## Proteome of isolated skeletal muscle fibres from thirteen-lined ground squirrels in summer, torpor and interbout arousal

Bundles of hind-leg (gastrocnemius) muscle fibres were taken from thirteen-lined ground squirrels killed in summer, when they do not hibernate, or in winter, either midway through a torpor bout or during an interbout arousal. In torpor, body temperature and metabolic rate fall steeply. Arousals are brief returns to near-normal body temperature between torpor bouts. Connective tissue was removed by collagenase digestion before the fibres were lysed, and the three states were compared in one isobaric-labelled experiment.

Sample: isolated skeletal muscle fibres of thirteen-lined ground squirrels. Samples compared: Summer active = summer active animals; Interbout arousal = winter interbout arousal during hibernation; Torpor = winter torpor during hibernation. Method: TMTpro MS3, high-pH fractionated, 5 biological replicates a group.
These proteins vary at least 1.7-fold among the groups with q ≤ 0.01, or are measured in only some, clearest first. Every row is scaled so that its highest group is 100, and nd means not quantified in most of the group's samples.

| symbol | name | Summer active | Interbout arousal | Torpor |
| --- | --- | --- | --- | --- |
| HMGCS2 | Hydroxymethylglutaryl-CoA synthase | 8 | 100 | 90 |
| UHRF1BP1L | UHRF1 binding protein 1 like | 100 | 10 | 18 |
| AMPD1 | AMP deaminase | 100 | 10 | 11 |
| MYBPC2 | Myosin binding protein C, fast type | 100 | 14 | 19 |
| LOC101973267 | Myosin-4 | 100 | 10 | 18 |
| SERPINH1 | Serpin H1 | 100 | 33 | 27 |
| ACTN3 | Actinin alpha 3 | 100 | 22 | 30 |
| PHKG1 | phosphorylase kinase | 100 | 23 | 26 |
| CARNMT1 | Carnosine N-methyltransferase | 100 | 28 | 28 |
| Pdk4 | Protein-serine/threonine kinase | 17 | 84 | 100 |
| CNTFR | Ciliary neurotrophic factor receptor | 100 | 25 | 30 |
| PHKA1 | Phosphorylase b kinase regulatory subunit | 100 | 28 | 33 |
| ATP2B2 | Calcium-transporting ATPase | 100 | 26 | 23 |
| NUCB1 | Nucleobindin 1 | 31 | 100 | 75 |
| PLCD4 | Phosphoinositide phospholipase C | 100 | 34 | 33 |
| PHKB | Isoform of A0A287D498, Phosphorylase b kinase regulatory subunit | 100 | 29 | 29 |
| DHRS7C | Dehydrogenase/reductase 7C | 100 | 26 | 26 |
| GPT2 | alanine transaminase | 100 | 28 | 29 |
| PFKM | ATP-dependent 6-phosphofructokinase | 100 | 35 | 35 |
| Tubb | Tubulin beta chain | 100 | 51 | 36 |
| CAPN3 | Calpain-3 | 100 | 45 | 40 |
| LOC101958458 | T-cell-specific guanine nucleotide triphosphate-binding protein 1-like | 100 | 34 | 44 |
| LRRC2 | Leucine rich repeat containing 2 | 31 | 100 | 67 |
| ABLIM1 | Isoform of A0A287CZY9, Actin binding LIM protein 1 | 36 | 98 | 100 |
| ATP1B2 | Sodium/potassium-transporting ATPase subunit beta | 100 | 35 | 39 |
| PRKRA | Protein activator of interferon induced protein kinase EIF2AK2 | 100 | 41 | 39 |
| ACSF2 | Acyl-CoA synthetase family member 2 | 100 | 44 | 44 |
| MYLK4 | Myosin light chain kinase family member 4 | 100 | 47 | 41 |
| LOC101955705 | Cystatin-C-like | 38 | 76 | 100 |
| PARP3 | Poly [ADP-ribose] polymerase | 41 | 100 | 89 |
| POPDC2 | Popeye domain containing 2 | 43 | 82 | 100 |
| EIF1AX | Eukaryotic translation initiation factor 4C | 100 | 55 | 47 |
| PYGM | Alpha-1,4 glucan phosphorylase | 100 | 46 | 45 |
| PFKFB1 | 6-phosphofructo-2-kinase/fructose-2,6-biphosphatase 1 | 100 | 45 | 47 |
| TMEM109 | Transmembrane protein 109 | 100 | 41 | 52 |
| SLC37A4 | Solute carrier family 37 member 4 | 100 | 40 | 42 |
| BCL2L13 | BCL2 like 13 | 51 | 100 | 93 |
| TUBA8 | Tubulin alpha chain | 100 | 52 | 50 |
| PRKAA2 | 5'-AMP-activated protein kinase catalytic subunit alpha-2 | 100 | 47 | 41 |
| GBE1 | Isoform of A0A287DET0, 1,4-alpha-glucan branching enzyme | 44 | 100 | 93 |
| CAVIN3 | Caveolae associated protein 3 | 44 | 100 | 84 |
| HSPH1 | Heat shock protein 105 kDa | 100 | 46 | 53 |
| SFXN5 | Sidoreflexin | 100 | 50 | 42 |
| MLEC | Malectin | 100 | 50 | 46 |
| NUBPL | Nucleotide binding protein like | 100 | 46 | 44 |
| NPC1 | NPC intracellular cholesterol transporter 1 | 45 | 85 | 100 |
| MTHFD1 | C-1-tetrahydrofolate synthase, cytoplasmic | 100 | 50 | 56 |
| BAG2 | BCL2 associated athanogene 2 | 100 | 51 | 52 |
| Bcl2l1 | Bcl-2-like protein 1 | 51 | 100 | 95 |
| CA14 | Carbonic anhydrase 14 | 100 | 48 | 52 |
| CARNS1 | Carnosine synthase 1 | 100 | 50 | 52 |
| CUL5 | Cullin 5 | 100 | 53 | 58 |
| ATXN10 | Ataxin-10 | 100 | 48 | 62 |
| COPG2 | Coatomer subunit gamma | 100 | 54 | 56 |
| MAGED2 | MAGE family member D2 | 49 | 67 | 100 |
| DCAF6 | DDB1 and CUL4 associated factor 6 | 100 | 50 | 49 |
| ACTR1B | Actin related protein 1B | 100 | 55 | 53 |
| RNF123 | Ring finger protein 123 | 100 | 56 | 58 |
| STAT1 | Signal transducer and activator of transcription | 100 | 52 | 52 |
| HMOX2 | heme oxygenase (biliverdin-producing) | 55 | 98 | 100 |
| MYORG | Myogenesis regulating glycosidase (putative) | 100 | 53 | 59 |
| CARM1 | Histone-arginine methyltransferase CARM1 | 100 | 57 | 65 |
| MVP | Major vault protein | 100 | 55 | 64 |
| KPNA6 | Importin subunit alpha | 100 | 57 | 64 |
| RUVBL1 | RuvB-like helicase | 100 | 56 | 52 |
| ART3 | NAD(P)(+)--arginine ADP-ribosyltransferase | 54 | 100 | 98 |
| BVES | Blood vessel epicardial substance | 56 | 91 | 100 |
| MAP2K3 | Mitogen-activated protein kinase kinase 3 | 100 | 59 | 56 |
| PYGB | Alpha-1,4 glucan phosphorylase | 100 | 57 | 57 |
| HMGB1 | High mobility group box 1 | 53 | 92 | 100 |
| USP47 | Ubiquitin carboxyl-terminal hydrolase 47 | 100 | 56 | 53 |
| RUVBL2 | RuvB-like helicase | 100 | 57 | 56 |
| UBAC1 | Ubiquitin-associated domain-containing protein 1 | 100 | 57 | 57 |
| CALCOCO1 | Calcium binding and coiled-coil domain 1 | 55 | 100 | 74 |
| USP2 | Ubiquitin carboxyl-terminal hydrolase | 100 | 59 | 55 |
| ACTR1A | Actin related protein 1A | 100 | 56 | 58 |
| MYOM2 | Myomesin 2 | 100 | 60 | 57 |
| OMA1 | OMA1 zinc metallopeptidase | 100 | 60 | 57 |
| ANO6 | Anoctamin | 56 | 78 | 100 |

Many fast-twitch and glycolytic muscle proteins are highest in summer and fall to roughly 10–35% in both winter states: myosin-4, fast myosin-binding protein C (MYBPC2), alpha-actinin-3, AMP deaminase 1, muscle phosphofructokinase and the phosphorylase kinase subunits. Part of this could be a shift in the mix of fibre types rather than a change within each fibre. In contrast, the ketogenic enzyme HMGCS2 and PDK4, which shuts down pyruvate dehydrogenase and so spares glucose, are low in summer and high in both hibernation states, pointing to a switch toward lipid- and ketone-based fuel use.